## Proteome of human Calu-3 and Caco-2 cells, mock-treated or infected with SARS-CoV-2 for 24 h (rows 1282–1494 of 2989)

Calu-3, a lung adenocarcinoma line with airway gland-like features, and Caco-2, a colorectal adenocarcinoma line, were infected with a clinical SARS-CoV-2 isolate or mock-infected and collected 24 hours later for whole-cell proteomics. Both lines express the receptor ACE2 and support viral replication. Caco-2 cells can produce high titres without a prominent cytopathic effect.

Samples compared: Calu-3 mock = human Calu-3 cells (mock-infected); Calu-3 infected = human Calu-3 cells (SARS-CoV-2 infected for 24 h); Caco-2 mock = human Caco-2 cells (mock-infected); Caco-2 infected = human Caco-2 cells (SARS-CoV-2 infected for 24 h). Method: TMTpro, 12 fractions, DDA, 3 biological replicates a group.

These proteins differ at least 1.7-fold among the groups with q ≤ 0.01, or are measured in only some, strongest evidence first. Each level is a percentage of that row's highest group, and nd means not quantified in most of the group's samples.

Gene	Protein id	Matched species	Calu-3 mock	Calu-3 infected	Caco-2 mock	Caco-2 infected
UAP1L1	Q3KQV9	Homo sapiens	36	50	100	88
CHKA	P35790	Homo sapiens	44	50	100	91
LRRC57	Q8N9N7	Homo sapiens	45	58	100	97
DDX24	Q9GZR7	Homo sapiens	100	74	46	49
TRIP6	Q15654	Homo sapiens	47	55	100	97
UNC93B1	Q9H1C4	Homo sapiens	100	84	41	36
SH3GL1	Q99961	Homo sapiens	46	72	100	95
EEA1	Q15075	Homo sapiens	47	56	100	98
CIP2A	Q8TCG1	Homo sapiens	47	63	100	100
HAAO	P46952	Homo sapiens	35	53	100	98
ATP6AP2	O75787	Homo sapiens	100	46	49	46
CNDP2	Q96KP4	Homo sapiens	43	100	60	55
E2F3	O00716	Homo sapiens	100	95	46	41
TMEM201	Q5SNT2	Homo sapiens	100	84	47	47
PGGT1B	P53609	Homo sapiens	45	67	94	100
AK1	P00568	Homo sapiens	46	65	100	93
LYRM7	Q5U5X0	Homo sapiens	100	77	46	44
KPNB1	Q14974	Homo sapiens	47	61	100	98
RAB21	Q9UL25	Homo sapiens	100	80	44	46
SKP2	Q13309	Homo sapiens	47	51	100	97
SRP14	P37108	Homo sapiens	50	47	100	98
MYH10	P35580	Homo sapiens	47	58	100	96
JUP	P14923	Homo sapiens	100	74	47	44
TMEM45B	Q96B21	Homo sapiens	38	37	91	100
PLSCR1	O15162	Homo sapiens	100	83	40	67
SIDT2	Q8NBJ9	Homo sapiens	43	43	100	92
CHDH	Q8NE62	Homo sapiens	100	86	47	50
PTK6	Q13882	Homo sapiens	63	100	37	38
GK5	Q6ZS86	Homo sapiens	100	90	44	44
AIP	O00170	Homo sapiens	45	70	100	98
SC5D	O75845	Homo sapiens	75	46	98	100
MTMR2	Q13614	Homo sapiens	46	58	99	100
PARP9	Q8IXQ6	Homo sapiens	46	58	74	100
SCP2	P22307	Homo sapiens	100	78	47	49
RRAS	P10301	Homo sapiens	100	85	39	49
ZNF761	Q86XN6	Homo sapiens	61	43	100	97
PDLIM7	Q9NR12	Homo sapiens	66	100	42	40
9b	P0DTD2	Severe acute respiratory syndrome coronavirus 2	nd	100	nd	44
OSBPL3	Q9H4L5	Homo sapiens	48	100	47	47
DNM1	Q05193	Homo sapiens	64	100	45	38
NLRP7	Q8WX94	Homo sapiens	62	100	37	48
PSME1	Q06323	Homo sapiens	44	93	98	100
CRK	P46108	Homo sapiens	48	56	96	100
SGTA	O43765	Homo sapiens	44	75	96	100
SAMD4A	Q9UPU9	Homo sapiens	44	48	100	95
HNMT	P50135	Homo sapiens	45	100	67	65
TUBAL3	A6NHL2	Homo sapiens	32	61	89	100
CLIC1	O00299	Homo sapiens	43	100	71	67
OPTN	Q96CV9	Homo sapiens	47	57	95	100
TUBA1C	Q9BQE3	Homo sapiens	43	86	100	94
CDIPT	O14735	Homo sapiens	100	74	41	47
PFKP	Q01813	Homo sapiens	45	100	91	88
BLVRA	P53004	Homo sapiens	47	81	99	100
CHMP1A	Q9HD42	Homo sapiens	47	71	100	99
NDUFAF4	Q9P032	Homo sapiens	100	71	46	48
CSTB	P04080	Homo sapiens	42	100	75	64
HSF1	Q00613	Homo sapiens	82	100	45	44
ATP6V1B1	P15313	Homo sapiens	39	48	100	83
CDC6	Q99741	Homo sapiens	100	41	35	35
MDP1	Q86V88	Homo sapiens	36	60	100	81
LPIN1	Q14693	Homo sapiens	84	100	50	38
PFN1	P07737	Homo sapiens	44	100	89	85
MYO1F	O00160	Homo sapiens	83	100	48	49
FKBP14	Q9NWM8	Homo sapiens	100	66	47	48
USP5	P45974	Homo sapiens	47	68	100	96
TSPYL1	Q9H0U9	Homo sapiens	100	44	55	52
ATAD3A	Q9NVI7	Homo sapiens	100	83	47	50
XPO1	O14980	Homo sapiens	44	73	98	100
PTGES2	Q9H7Z7	Homo sapiens	100	79	49	47
HSP90AA1	P07900	Homo sapiens	46	84	100	95
ACOT8	O14734	Homo sapiens	100	81	47	48
CNN2	Q99439	Homo sapiens	44	66	100	100
DENND2B	P78524	Homo sapiens	38	42	82	100
NUDT3	O95989	Homo sapiens	44	100	56	56
PLEKHA6	Q9Y2H5	Homo sapiens	100	82	47	47
PHLDB2	Q86SQ0	Homo sapiens	45	59	98	100
MUC1	P15941	Homo sapiens	100	100	47	42
SLC29A1	Q99808	Homo sapiens	100	77	47	48
OGDH	Q02218	Homo sapiens	100	80	47	48
PDK1	Q15118	Homo sapiens	100	76	40	40
AGL	P35573	Homo sapiens	47	68	100	97
SNX14	Q9Y5W7	Homo sapiens	100	82	47	47
NUTF2	P61970	Homo sapiens	40	83	100	92
HELLS	Q9NRZ9	Homo sapiens	62	47	100	96
SLK	Q9H2G2	Homo sapiens	47	74	100	96
LASP1	Q14847	Homo sapiens	36	100	56	52
PEF1	Q9UBV8	Homo sapiens	96	100	48	49
CYP2S1	Q96SQ9	Homo sapiens	53	48	99	100
ELOVL5	Q9NYP7	Homo sapiens	100	81	45	48
RGS10	O43665	Homo sapiens	47	65	95	100
TMPO	P42166	Homo sapiens	100	78	47	49
TST	Q16762	Homo sapiens	100	81	46	49
GFUS	Q13630	Homo sapiens	47	100	48	49
RNF114	Q9Y508	Homo sapiens	47	56	97	100
TMTC3	Q6ZXV5	Homo sapiens	100	84	50	48
TEP1	Q99973	Homo sapiens	62	100	46	43
FAF2	Q96CS3	Homo sapiens	100	79	48	48
LYSMD3	Q7Z3D4	Homo sapiens	100	86	40	36
MTCH1	Q9NZJ7	Homo sapiens	100	79	46	49
MMS19	Q96T76	Homo sapiens	47	62	100	99
MTHFS	P49914	Homo sapiens	99	100	50	49
NUBP1	P53384	Homo sapiens	46	83	100	89
BSCL2	Q96G97	Homo sapiens	100	90	36	37
TRABD	Q9H4I3	Homo sapiens	100	74	45	44
UBE2L5	A0A1B0GUS4	Homo sapiens	40	75	100	97
EDRF1	Q3B7T1	Homo sapiens	38	48	91	100
VWA1	Q6PCB0	Homo sapiens	100	44	92	93
FDPS	P14324	Homo sapiens	46	83	100	96
RASA1	P20936	Homo sapiens	63	100	49	47
CLIC5	Q9NZA1	Homo sapiens	36	45	100	100
PEX19	P40855	Homo sapiens	40	48	100	90
FLOT2	Q14254	Homo sapiens	100	82	47	51
GPX1	P07203	Homo sapiens	97	100	46	51
EIF4A1	P60842	Homo sapiens	45	72	100	95
GUK1	Q16774	Homo sapiens	96	100	43	44
GALNT7	Q86SF2	Homo sapiens	100	82	47	50
FN3KRP	Q9HA64	Homo sapiens	47	73	97	100
B2M	P61769	Homo sapiens	100	63	46	60
MPP1	Q00013	Homo sapiens	49	50	100	97
UBE3A	Q05086	Homo sapiens	48	61	98	100
PARP4	Q9UKK3	Homo sapiens	68	100	45	47
ARID3B	Q8IVW6	Homo sapiens	49	50	94	100
CHSY1	Q86X52	Homo sapiens	100	83	43	43
HACD3	Q9P035	Homo sapiens	100	88	48	50
EPB41L5	Q9HCM4	Homo sapiens	55	49	96	100
STIM1	Q13586	Homo sapiens	100	78	47	47
CHMP6	Q96FZ7	Homo sapiens	100	91	43	48
OGFR	Q9NZT2	Homo sapiens	46	64	79	100
SDSL	Q96GA7	Homo sapiens	52	100	46	44
TMED5	Q9Y3A6	Homo sapiens	100	89	47	51
MAP2K3	P46734	Homo sapiens	51	100	49	46
PRKD1	Q15139	Homo sapiens	62	100	36	37
NAGA	P17050	Homo sapiens	100	83	45	45
RAB3B	P20337	Homo sapiens	40	41	100	97
RXRB	P28702	Homo sapiens	100	77	49	47
FUT8	Q9BYC5	Homo sapiens	100	80	46	47
GGH	Q92820	Homo sapiens	100	79	47	48
PGM1	P36871	Homo sapiens	43	100	67	66
SLC16A3	O15427	Homo sapiens	100	88	53	48
C6orf89	Q6UWU4	Homo sapiens	100	64	44	44
GSTM4	Q03013	Homo sapiens	55	100	49	42
PHYH	O14832	Homo sapiens	78	45	100	90
PSMD10	O75832	Homo sapiens	44	86	100	85
GLCE	O94923	Homo sapiens	100	85	46	45
PRDX1	Q06830	Homo sapiens	39	100	76	70
C6orf132	Q5T0Z8	Homo sapiens	100	97	49	50
RNASEH2B	Q5TBB1	Homo sapiens	49	53	100	99
HS2ST1	Q7LGA3	Homo sapiens	100	76	47	46
CCDC134	Q9H6E4	Homo sapiens	100	80	48	44
PRR5	P85299	Homo sapiens	43	48	100	82
EML4	Q9HC35	Homo sapiens	48	79	100	99
PPA2	Q9H2U2	Homo sapiens	100	89	49	49
NOMO1	Q15155	Homo sapiens	100	68	49	46
TRIM27	P14373	Homo sapiens	100	83	49	49
TCEA1	P23193	Homo sapiens	43	72	96	100
CEP76	Q8TAP6	Homo sapiens	47	57	97	100
FKRP	Q9H9S5	Homo sapiens	100	80	49	49
CYFIP1	Q7L576	Homo sapiens	49	62	97	100
MYG1	Q9HB07	Homo sapiens	49	66	100	100
ARHGAP28	Q9P2N2	Homo sapiens	44	42	96	100
NARF	Q9UHQ1	Homo sapiens	45	36	100	85
NTPCR	Q9BSD7	Homo sapiens	49	52	100	96
ROCK2	O75116	Homo sapiens	46	81	99	100
SNCG	O76070	Homo sapiens	60	100	44	43
CDK17	Q00537	Homo sapiens	41	57	95	100
TYMP	P19971	Homo sapiens	57	100	38	41
PTPRB	P23467	Homo sapiens	100	96	43	45
CASP7	P55210	Homo sapiens	47	66	85	100
TMSB10	P63313	Homo sapiens	32	57	82	100
PFKFB4	Q16877	Homo sapiens	44	52	100	83
PDXK	O00764	Homo sapiens	47	71	90	100
RAB11FIP4	Q86YS3	Homo sapiens	38	50	100	97
SRP9	P49458	Homo sapiens	53	50	99	100
PLSCR3	Q9NRY6	Homo sapiens	100	81	48	42
NDRG1	Q92597	Homo sapiens	48	49	100	92
CENATAC	Q86UT8	Homo sapiens	50	51	100	94
MMGT1	Q8N4V1	Homo sapiens	100	76	45	47
L3MBTL3	Q96JM7	Homo sapiens	100	60	43	49
RARS1	P54136	Homo sapiens	47	72	100	96
MEAK7	Q6P9B6	Homo sapiens	48	69	97	100
ARMC6	Q6NXE6	Homo sapiens	48	79	100	96
RIPK1	Q13546	Homo sapiens	48	66	95	100
EZR	P15311	Homo sapiens	41	100	70	69
FLOT1	O75955	Homo sapiens	100	82	49	53
RAB34	Q9BZG1	Homo sapiens	100	93	51	45
MACROH2A1	O75367	Homo sapiens	100	82	48	48
CTAGE1	Q96RT6	Homo sapiens	100	70	46	40
ST13	P50502	Homo sapiens	44	82	100	96
SCCPDH	Q8NBX0	Homo sapiens	100	81	49	50
MBD3	O95983	Homo sapiens	51	49	100	92
CBS	P0DN79	Homo sapiens	47	72	100	92
DAPK1	P53355	Homo sapiens	100	74	50	45
TMC4	Q7Z404	Homo sapiens	100	83	50	49
CPM	P14384	Homo sapiens	100	87	47	45
PTER	Q96BW5	Homo sapiens	47	100	62	57
AACS	Q86V21	Homo sapiens	48	77	100	96
STIP1	P31948	Homo sapiens	46	75	100	98
NDUFA7	O95182	Homo sapiens	100	74	51	47
PSMB9	P28065	Homo sapiens	54	100	40	41
USP14	P54578	Homo sapiens	47	81	100	98
EPB41L2	O43491	Homo sapiens	82	100	46	49
TEX264	Q9Y6I9	Homo sapiens	100	73	49	49
MCMBP	Q9BTE3	Homo sapiens	49	60	100	97
PHIP	Q8WWQ0	Homo sapiens	100	84	49	49
P4HA2	O15460	Homo sapiens	100	48	82	82
CAP1	Q01518	Homo sapiens	42	100	91	88
HSPA14	Q0VDF9	Homo sapiens	49	63	94	100
PGP	A6NDG6	Homo sapiens	45	83	100	99
PRPS2	P11908	Homo sapiens	43	100	64	67
TNS1	Q9HBL0	Homo sapiens	44	53	100	93
SLC7A1	P30825	Homo sapiens	100	78	49	49
DCDC2	Q9UHG0	Homo sapiens	58	49	88	100
AARSD1	Q9BTE6	Homo sapiens	49	93	100	95